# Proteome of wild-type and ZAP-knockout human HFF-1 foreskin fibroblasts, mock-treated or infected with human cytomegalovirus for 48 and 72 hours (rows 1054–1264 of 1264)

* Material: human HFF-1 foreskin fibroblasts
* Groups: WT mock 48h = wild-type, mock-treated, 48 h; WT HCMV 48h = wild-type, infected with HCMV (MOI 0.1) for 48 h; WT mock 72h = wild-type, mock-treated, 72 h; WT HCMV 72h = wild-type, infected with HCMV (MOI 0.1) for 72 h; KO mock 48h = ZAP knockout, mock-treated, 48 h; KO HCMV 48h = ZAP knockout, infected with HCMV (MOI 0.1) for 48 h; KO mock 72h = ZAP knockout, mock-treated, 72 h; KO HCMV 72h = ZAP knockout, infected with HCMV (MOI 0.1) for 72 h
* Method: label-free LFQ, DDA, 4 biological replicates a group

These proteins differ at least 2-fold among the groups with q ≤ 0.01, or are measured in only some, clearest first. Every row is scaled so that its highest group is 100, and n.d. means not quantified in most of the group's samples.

Gene name,Accession,Protein,WT mock 48h,WT HCMV 48h,WT mock 72h,WT HCMV 72h,KO mock 48h,KO HCMV 48h,KO mock 72h,KO HCMV 72h
CD274,Q9NZQ7,Programmed cell death 1 ligand 1,n.d.,100,n.d.,54,n.d.,86,n.d.,46
SLC4A1AP,Q9BWU0,Kanadaptin,65,82,50,80,71,100,62,98
TFB1M,Q8WVM0,"Dimethyladenosine transferase 1, mitochondrial",79,93,60,92,100,82,47,100
DHX8,Q14562,ATP-dependent RNA helicase DHX8,58,100,47,82,52,80,47,71
CHUK,O15111,Inhibitor of nuclear factor kappa-B kinase subunit alpha,85,72,89,48,100,88,87,79
SYNGR1,O43759,Synaptogyrin-1,75,45,88,100,78,86,82,n.d.
GPATCH4,Q5T3I0,G patch domain-containing protein 4,41,73,40,100,n.d.,n.d.,n.d.,n.d.
APOBEC3C,Q9NRW3,DNA dC->dU-editing enzyme APOBEC-3C,56,59,72,43,52,54,100,53
MOB1A,Q9H8S9,MOB kinase activator 1A,79,77,76,48,100,82,76,66
TOR1B,O14657,Torsin-1B,66,88,48,100,53,93,45,86
HEATR5A,Q86XA9,HEAT repeat-containing protein 5A,83,52,61,46,80,70,100,65
AKAP8,O43823,A-kinase anchor protein 8,88,100,66,98,47,77,67,69
IDUA,P35475,Alpha-L-iduronidase,76,52,83,49,83,68,100,81
ERCC4,Q92889,DNA repair endonuclease XPF,49,68,54,99,62,84,63,100
DCAKD,Q8WVC6,Dephospho-CoA kinase domain-containing protein,47,41,56,77,84,79,100,90
RRP7A,Q9Y3A4,Ribosomal RNA-processing protein 7 homolog A,64,72,42,85,52,57,57,100
DEGS1,O15121,Sphingolipid delta(4)-desaturase DES1,52,92,50,100,36,49,47,62
BCAP29,Q9UHQ4,B-cell receptor-associated protein 29,58,100,58,82,59,59,43,60
LRWD1,Q9UFC0,Leucine-rich repeat and WD repeat-containing protein 1,62,85,52,100,48,83,53,100
ZNF598,Q86UK7,E3 ubiquitin-protein ligase ZNF598,75,99,83,100,63,74,49,81
TNFRSF11B,O00300,Tumor necrosis factor receptor superfamily member 11B,65,n.d.,64,n.d.,100,44,79,n.d.
JUP,P14923,Junction plakoglobin,69,72,100,86,50,48,71,58
CFL1,P23528,Cofilin-1,71,49,88,53,100,73,92,56
PANX1,Q96RD7,Pannexin-1,56,54,37,45,45,100,75,67
FAM50A,Q14320,Protein FAM50A,65,100,58,73,59,63,48,51
EP400,Q96L91,E1A-binding protein p400,48,89,49,100,70,77,68,64
POLA1,P09884,DNA polymerase alpha catalytic subunit,43,51,50,41,81,91,97,100
TMEM41B,Q5BJD5,Transmembrane protein 41B,55,95,73,100,63,69,35,58
NIPSNAP1,Q9BPW8,Protein NipSnap homolog 1,83,100,93,90,47,66,67,73
MRPS18C,Q9Y3D5,Small ribosomal subunit protein bS18m,52,100,41,40,n.d.,n.d.,n.d.,n.d.
SEC13,P55735,Protein SEC13 homolog,88,58,100,58,61,64,71,44
GAMT,Q14353,Guanidinoacetate N-methyltransferase,65,n.d.,100,56,68,43,100,n.d.
DDX20,Q9UHI6,Probable ATP-dependent RNA helicase DDX20,80,85,66,100,53,69,46,81
ARHGAP29,Q52LW3,Rho GTPase-activating protein 29,81,56,100,66,84,55,99,49
CWC15,Q9P013,Spliceosome-associated protein CWC15 homolog,68,100,61,91,47,55,48,60
SELENOM,Q8WWX9,Selenoprotein M,42,50,65,46,82,78,100,70
ACYP1,P07311,Acylphosphatase-1,47,70,55,84,63,100,56,63
POLR1B,Q9H9Y6,DNA-directed RNA polymerase I subunit RPA2,50,78,61,88,67,75,42,100
ALG1,Q9BT22,Chitobiosyldiphosphodolichol beta-mannosyltransferase,63,95,60,96,46,79,66,100
GULP1,Q9UBP9,PTB domain-containing engulfment adapter protein 1,77,66,69,45,100,53,83,66
CDKN2AIPNL,Q96HQ2,CDKN2AIP N-terminal-like protein,70,73,66,100,41,68,48,82
POLR1F,Q3B726,DNA-directed RNA polymerase I subunit RPA43,56,n.d.,54,80,48,60,52,100
RAF1,P04049,RAF proto-oncogene serine/threonine-protein kinase,73,56,100,54,83,60,69,50
PDCD1LG2,Q9BQ51,Programmed cell death 1 ligand 2,42,64,51,72,100,100,74,n.d.
GTPBP10,A4D1E9,GTP-binding protein 10,58,73,49,85,61,75,69,100
ORC3,Q9UBD5,Origin recognition complex subunit 3,82,100,54,91,50,50,n.d.,56
TMEM201,Q5SNT2,Transmembrane protein 201,67,100,63,98,47,95,55,99
AKAP17A,Q02040,A-kinase anchor protein 17A,47,100,43,76,55,68,48,65
MALSU1,Q96EH3,Mitochondrial assembly of ribosomal large subunit protein 1,47,72,54,100,41,43,n.d.,50
RNF5,Q99942,E3 ubiquitin-protein ligase RNF5,35,56,40,100,n.d.,43,n.d.,70
ALDH16A1,Q8IZ83,Aldehyde dehydrogenase family 16 member A1,95,64,100,81,70,48,64,63
WIPI1,Q5MNZ9,WD repeat domain phosphoinositide-interacting protein 1,97,52,54,47,n.d.,64,100,56
GFM2,Q969S9,"Ribosome-releasing factor 2, mitochondrial",46,72,44,71,70,63,70,100
TRIM27,P14373,Zinc finger protein RFP,73,78,54,100,n.d.,44,58,60
SEPTIN3,Q9UH03,Neuronal-specific septin-3,45,n.d.,55,46,84,72,100,n.d.
CLCN7,P51798,H(+)/Cl(-) exchange transporter 7,36,67,40,67,61,81,67,100
UBAP2,Q5T6F2,Ubiquitin-associated protein 2,70,100,51,85,58,64,43,69
ALG6,Q9Y672,"Dolichyl pyrophosphate Man9GlcNAc2 alpha-1,3-glucosyltransferase",44,63,38,73,60,94,88,100
TNFAIP8,O95379,Tumor necrosis factor alpha-induced protein 8,60,55,100,39,n.d.,35,62,n.d.
MRPS5,P82675,Small ribosomal subunit protein uS5m,60,77,53,92,50,85,82,100
SAR1B,Q9Y6B6,Small COPII coat GTPase SAR1B,83,85,86,100,60,70,49,64
DIAPH3,Q9NSV4,Protein diaphanous homolog 3,60,100,n.d.,77,49,79,n.d.,42
MYL12A,P19105,Myosin regulatory light chain 12A,89,56,87,50,87,74,100,56
TMEM59,Q9BXS4,Transmembrane protein 59,40,69,67,100,39,64,67,77
RAB3D,O95716,Ras-related protein Rab-3D,35,58,46,62,100,91,75,94
ZDHHC13,Q8IUH4,Palmitoyltransferase ZDHHC13,50,75,70,82,46,76,n.d.,100
MCRIP1,C9JLW8,Mapk-regulated corepressor-interacting protein 1,100,72,86,50,60,51,49,40
TMEM205,Q6UW68,Transmembrane protein 205,50,65,60,91,57,67,55,100
PPHLN1,Q8NEY8,Periphilin-1,56,100,69,93,61,89,47,79
MINK1,Q8N4C8,Misshapen-like kinase 1,80,100,85,68,62,45,50,n.d.
DDA1,Q9BW61,DET1- and DDB1-associated protein 1,37,75,41,100,n.d.,62,n.d.,83
CANT1,Q8WVQ1,Soluble calcium-activated nucleotidase 1,48,61,42,72,100,61,57,68
COPS7A,Q9UBW8,COP9 signalosome complex subunit 7a,100,57,84,64,76,55,67,49
CNOT11,Q9UKZ1,CCR4-NOT transcription complex subunit 11,67,48,48,74,39,63,91,100
NDUFB2,O95178,"NADH dehydrogenase [ubiquinone] 1 beta subcomplex subunit 2, mitochondrial",44,51,54,87,n.d.,n.d.,66,100
CAVIN2,O95810,Caveolae-associated protein 2,57,43,57,54,76,88,100,78
ZEB1,P37275,Zinc finger E-box-binding homeobox 1,56,41,46,42,100,57,96,39
MRPS18A,Q9NVS2,Large ribosomal subunit protein mL66,45,62,42,100,44,60,42,50
STX17,P56962,Syntaxin-17,65,91,64,96,39,100,76,92
GCLM,P48507,Glutamate--cysteine ligase regulatory subunit,100,66,90,51,67,59,71,49
UQCRQ,O14949,Cytochrome b-c1 complex subunit 8,47,64,57,75,62,72,60,100
MGAT5,Q09328,"Alpha-1,6-mannosylglycoprotein 6-beta-N-acetylglucosaminyltransferase A",59,49,n.d.,69,81,76,100,88
TIMM13,Q9Y5L4,Mitochondrial import inner membrane translocase subunit Tim13,60,95,49,88,61,75,52,100
NR2F2/NR2F1,P24468,COUP transcription factor 2,92,48,91,60,n.d.,53,100,n.d.
LHPP,Q9H008,Phospholysine phosphohistidine inorganic pyrophosphate phosphatase,81,50,100,41,86,70,74,65
P2RX4,Q99571,P2X purinoceptor 4,47,97,79,100,n.d.,n.d.,n.d.,n.d.
TBCC,Q15814,Tubulin-specific chaperone C,94,58,87,51,81,67,100,49
CDC42EP2,O14613,Cdc42 effector protein 2,92,62,100,53,86,58,88,49
ZFP36L2,P47974,mRNA decay activator protein ZFP36L2,96,57,63,52,100,71,64,48
SAP18,O00422,Histone deacetylase complex subunit SAP18,48,100,54,73,50,55,45,75
ASMTL,O95671,Probable bifunctional dTTP/UTP pyrophosphatase/methyltransferase protein,72,54,100,58,82,59,82,47
WLS,Q5T9L3,Protein wntless homolog,44,58,53,71,65,90,74,100
MAB21L1/MAB21L2,Q13394,Putative nucleotidyltransferase MAB21L1,90,46,100,39,n.d.,n.d.,n.d.,n.d.
CPSF2,Q9P2I0,Cleavage and polyadenylation specificity factor subunit 2,83,82,59,100,61,51,39,77
DENND3,A2RUS2,DENN domain-containing protein 3,55,46,76,63,98,71,100,72
CYP2U1,Q7Z449,Cytochrome P450 2U1,50,72,52,100,76,85,71,99
NCOR1,O75376,Nuclear receptor corepressor 1,99,96,85,100,63,67,50,64
APIP,Q96GX9,Methylthioribulose-1-phosphate dehydratase,61,50,92,80,100,75,89,79
MTPN,P58546,Myotrophin,73,47,91,60,100,71,94,64
SUMO1,P63165,Small ubiquitin-related modifier 1,73,100,86,78,61,50,62,70
TEX2,Q8IWB9,Testis-expressed protein 2,47,61,58,71,82,n.d.,100,81
SLC16A7,O60669,Monocarboxylate transporter 2,45,45,52,44,57,39,100,n.d.
SF3B4,Q15427,Splicing factor 3B subunit 4,61,100,95,93,58,54,48,54
SYNE2,Q8WXH0,Nesprin-2,72,91,62,100,56,67,39,74
KDSR,Q06136,3-ketodihydrosphingosine reductase,52,81,48,63,55,84,57,100
MAPKAP1,Q9BPZ7,Target of rapamycin complex 2 subunit MAPKAP1,n.d.,n.d.,61,n.d.,40,n.d.,100,n.d.
LBR,Q14739,Delta(14)-sterol reductase LBR,67,76,70,100,68,64,47,71
PTPRM,P28827,Receptor-type tyrosine-protein phosphatase mu,54,46,64,43,56,n.d.,100,40
FANCI,Q9NVI1,Fanconi anemia group I protein,50,87,n.d.,100,n.d.,93,n.d.,96
BOLA3,Q53S33,BolA-like protein 3,49,82,48,98,64,94,38,100
B3GALT6,Q96L58,"Beta-1,3-galactosyltransferase 6",64,72,44,51,75,100,80,69
TFB2M,Q9H5Q4,"Dimethyladenosine transferase 2, mitochondrial",59,79,47,86,71,82,71,100
ACSF3,Q4G176,"Malonate--CoA ligase ACSF3, mitochondrial",45,84,69,100,59,69,61,92
TM9SF1,O15321,Transmembrane 9 superfamily member 1,61,94,57,96,47,83,72,100
C1GALT1,Q9NS00,Glycoprotein-N-acetylgalactosamine 3-beta-galactosyltransferase 1,60,72,44,64,62,100,58,76
GUSB,P08236,Beta-glucuronidase,74,97,95,100,54,44,48,69
WDR4,P57081,tRNA (guanine-N(7)-)-methyltransferase non-catalytic subunit WDR4,n.d.,100,47,39,72,78,58,68
NVL,O15381,Nuclear valosin-containing protein-like,58,93,47,88,n.d.,76,100,75
PLEKHA6,Q9Y2H5,Pleckstrin homology domain-containing family A member 6,82,52,79,n.d.,100,n.d.,82,47
SLC38A1,Q9H2H9,Sodium-coupled neutral amino acid symporter 1,47,53,45,69,66,100,n.d.,93
SNTB1,Q13884,Beta-1-syntrophin,61,54,84,50,72,62,100,61
MLH1,P40692,DNA mismatch repair protein Mlh1,59,75,54,100,65,58,53,50
VAMP2,P63027,Vesicle-associated membrane protein 2,59,100,49,100,n.d.,74,61,79
VMA22,Q96NT0,Vacuolar ATPase assembly protein VMA22,n.d.,79,n.d.,61,45,68,46,100
GAS6,Q14393,Growth arrest-specific protein 6,55,47,62,59,82,57,100,60
CCDC71L,Q8N9Z2,Coiled-coil domain-containing protein 71L,49,44,73,58,100,90,58,44
TGFBR1,P36897,TGF-beta receptor type-1,n.d.,60,43,100,n.d.,72,46,69
HSCB,Q8IWL3,Iron-sulfur cluster co-chaperone protein HscB,53,75,48,94,n.d.,80,n.d.,100
CBFB,Q13951,Core-binding factor subunit beta,83,93,100,98,73,68,58,48
TGFB1,P01137,Transforming growth factor beta-1 proprotein,53,100,48,68,51,76,n.d.,76
DNPH1,O43598,5-hydroxymethyl-dUMP N-hydrolase,60,63,91,46,98,78,100,74
ACE,P12821,Angiotensin-converting enzyme,87,n.d.,100,48,n.d.,n.d.,100,n.d.
GINS4,Q9BRT9,DNA replication complex GINS protein SLD5,95,86,40,100,75,89,n.d.,79
TMX1,Q9H3N1,Thioredoxin-related transmembrane protein 1,47,84,51,100,60,92,60,96
CCNT1,O60563,Cyclin-T1,63,100,41,96,84,76,n.d.,77
GLTP,Q9NZD2,Glycolipid transfer protein,80,50,48,43,100,56,51,51
CLPTM1L,Q96KA5,Lipid scramblase CLPTM1L,73,90,59,100,45,73,44,74
MSMO1,Q15800,Methylsterol monooxygenase 1,n.d.,43,n.d.,100,n.d.,48,47,53
COASY,Q13057,Bifunctional coenzyme A synthase,58,53,81,100,66,54,44,47
GTF3C1,Q12789,General transcription factor 3C polypeptide 1,74,98,70,100,42,58,48,71
RBPJ,Q06330,Recombining binding protein suppressor of hairless,36,28,29,40,n.d.,30,100,33
AKR1C1/AKR1C3,Q04828,Aldo-keto reductase family 1 member C1,95,59,100,45,62,57,53,66
RASA4/RASA4B,O43374,Ras GTPase-activating protein 4,56,62,41,48,47,n.d.,100,77
CISD1,Q9NZ45,CDGSH iron-sulfur domain-containing protein 1,44,83,54,100,67,97,56,98
WDR77,Q9BQA1,Methylosome protein WDR77,100,52,59,47,60,62,58,45
NEDD4,P46934,E3 ubiquitin-protein ligase NEDD4,77,49,73,53,67,59,100,67
SMS,P52788,Spermine synthase,60,46,68,52,100,71,89,64
STX5,Q13190,Syntaxin-5,72,100,72,76,73,64,47,50
SCD,O00767,Stearoyl-CoA desaturase,45,49,85,100,n.d.,n.d.,75,50
SMAD4,Q13485,Mothers against decapentaplegic homolog 4,75,91,100,72,89,62,95,46
SETD7,Q8WTS6,Histone-lysine N-methyltransferase SETD7,85,49,96,43,100,67,94,45
DYNLT1,P63172,Dynein light chain Tctex-type 1,100,70,97,79,42,58,51,57
TMEM35A,Q53FP2,Novel acetylcholine receptor chaperone,n.d.,61,n.d.,47,84,n.d.,100,n.d.
CZIB,Q9NWV4,CXXC motif containing zinc binding protein,87,57,100,63,75,49,75,48
NEDD1,Q8NHV4,Protein NEDD1,100,80,78,58,81,68,58,48
HDAC1,Q13547,Histone deacetylase 1,63,77,67,100,59,63,46,69
SPIN1,Q9Y657,Spindlin-1,100,82,77,79,61,49,54,43
SCO2,O43819,"Protein SCO2 homolog, mitochondrial",44,78,51,100,47,71,46,79
ARMT1,Q9H993,Damage-control phosphatase ARMT1,61,70,67,48,100,77,83,68
DOCK11,Q5JSL3,Dedicator of cytokinesis protein 11,80,55,100,44,n.d.,47,78,n.d.
PDHX,O00330,"Pyruvate dehydrogenase protein X component, mitochondrial",48,73,59,96,59,66,64,100
HPS6,Q86YV9,BLOC-2 complex member HPS6,78,n.d.,62,47,100,49,65,n.d.
TAX1BP3,O14907,Tax1-binding protein 3,82,46,91,42,100,53,85,44
GLA,P06280,Alpha-galactosidase A,50,44,43,100,54,75,66,93
FGD4,Q96M96,"FYVE, RhoGEF and PH domain-containing protein 4",79,43,72,n.d.,100,73,90,n.d.
RTN4IP1,Q8WWV3,"NAD(P)H oxidoreductase RTN4IP1, mitochondrial",52,48,49,100,95,81,66,92
MYDGF,Q969H8,Myeloid-derived growth factor,50,69,61,71,76,75,65,100
LIMD1,Q9UGP4,LIM domain-containing protein 1,95,100,79,74,77,57,n.d.,46
MFF,Q9GZY8,Mitochondrial fission factor,56,90,69,100,65,61,49,70
IFI44,Q8TCB0,Interferon-induced protein 44,n.d.,71,n.d.,48,n.d.,100,n.d.,60
DOCK6,Q96HP0,Dedicator of cytokinesis protein 6,47,69,55,100,55,62,63,96
ARSK,Q6UWY0,Arylsulfatase K,77,49,71,n.d.,90,82,100,n.d.
PMM1,Q92871,Phosphomannomutase 1,93,47,58,46,96,60,100,56
GNAQ,P50148,Guanine nucleotide-binding protein G(q) subunit alpha,94,63,100,50,65,50,77,56
PCNP,Q8WW12,PEST proteolytic signal-containing nuclear protein,100,89,95,75,89,66,70,50
ATF7,P17544,Cyclic AMP-dependent transcription factor ATF-7,55,63,69,100,52,53,46,62
HERPUD1,Q15011,Homocysteine-responsive endoplasmic reticulum-resident ubiquitin-like domain member 1 protein,46,n.d.,n.d.,83,n.d.,n.d.,n.d.,100
INTS1,Q8N201,Integrator complex subunit 1,73,96,70,100,48,74,65,76
CLP1,Q92989,Polyribonucleotide 5'-hydroxyl-kinase Clp1,47,70,63,89,n.d.,70,n.d.,100
PLXNA2,O75051,Plexin-A2,62,81,48,100,n.d.,92,n.d.,93
THBS2,P35442,Thrombospondin-2,75,49,97,44,65,n.d.,100,n.d.
TRMT112,Q9UI30,Multifunctional methyltransferase subunit TRM112-like protein,100,90,75,55,57,55,58,49
RRP15,Q9Y3B9,RRP15-like protein,54,80,49,91,72,98,77,100
NDUFS7,O75251,"NADH dehydrogenase [ubiquinone] iron-sulfur protein 7, mitochondrial",92,75,71,100,55,45,64,71
DAXX,Q9UER7,Death domain-associated protein 6,100,45,87,72,73,n.d.,64,n.d.
SCO1,O75880,"Protein SCO1 homolog, mitochondrial",52,74,62,87,50,53,69,100
SLC20A2,Q08357,Sodium-dependent phosphate transporter 2,100,57,n.d.,43,n.d.,n.d.,94,n.d.
MAP3K20,Q9NYL2,Mitogen-activated protein kinase kinase kinase 20,100,95,95,49,81,63,98,56
TOX4,O94842,TOX high mobility group box family member 4,58,73,51,85,49,61,48,100
UBE2C,O00762,Ubiquitin-conjugating enzyme E2 C,48,100,n.d.,75,n.d.,n.d.,n.d.,n.d.
MCAT,Q8IVS2,"Malonyl-CoA-acyl carrier protein transacylase, mitochondrial",47,79,54,100,68,71,69,100
LSG1,Q9H089,Large subunit GTPase 1 homolog,72,100,58,83,59,80,48,94
UNC119B,A6NIH7,Protein unc-119 homolog B,56,47,61,n.d.,100,n.d.,86,85
FAR2,Q96K12,Fatty acyl-CoA reductase 2,n.d.,49,n.d.,72,n.d.,68,n.d.,100
MTMR1,Q13613,Phosphatidylinositol-3-phosphate phosphatase MTMR1,70,61,67,49,100,62,n.d.,75
CPSF4,O95639,Cleavage and polyadenylation specificity factor subunit 4,76,100,49,68,64,55,n.d.,64
HMGA1,P17096,High mobility group protein HMG-I/HMG-Y,68,67,70,49,100,70,73,52
FAM162A,Q96A26,Protein FAM162A,49,71,48,80,100,62,65,77
UBA5,Q9GZZ9,Ubiquitin-like modifier-activating enzyme 5,71,54,73,49,100,76,97,74
BST2,Q10589,Bone marrow stromal antigen 2,n.d.,100,n.d.,66,n.d.,55,n.d.,55
RARS2,Q5T160,"Probable arginine--tRNA ligase, mitochondrial",54,49,64,68,73,69,69,100
SLC5A3,P53794,Sodium/myo-inositol cotransporter,48,76,57,100,71,82,n.d.,78
MYO19,Q96H55,Unconventional myosin-XIX,55,80,49,73,n.d.,100,n.d.,94
MORC3,Q14149,MORC family CW-type zinc finger protein 3,100,72,72,54,94,77,60,50
CMPK2,Q5EBM0,"UMP-CMP kinase 2, mitochondrial",n.d.,83,n.d.,57,n.d.,100,n.d.,69
CDK5RAP1,Q96SZ6,Mitochondrial tRNA methylthiotransferase CDK5RAP1,n.d.,59,n.d.,61,n.d.,64,n.d.,100
CROCC,Q5TZA2,Rootletin,100,73,75,64,41,37,n.d.,41
H2AC21,Q8IUE6,Histone H2A type 2-B,93,n.d.,100,74,n.d.,n.d.,n.d.,n.d.
RBL1,P28749,Retinoblastoma-like protein 1,59,70,100,91,n.d.,n.d.,n.d.,n.d.
MT-ATP6,P00846,ATP synthase F(0) complex subunit a,67,86,75,96,n.d.,94,n.d.,100
KATNAL2,Q8IYT4,Katanin p60 ATPase-containing subunit A-like 2,99,n.d.,n.d.,100,n.d.,n.d.,n.d.,n.d.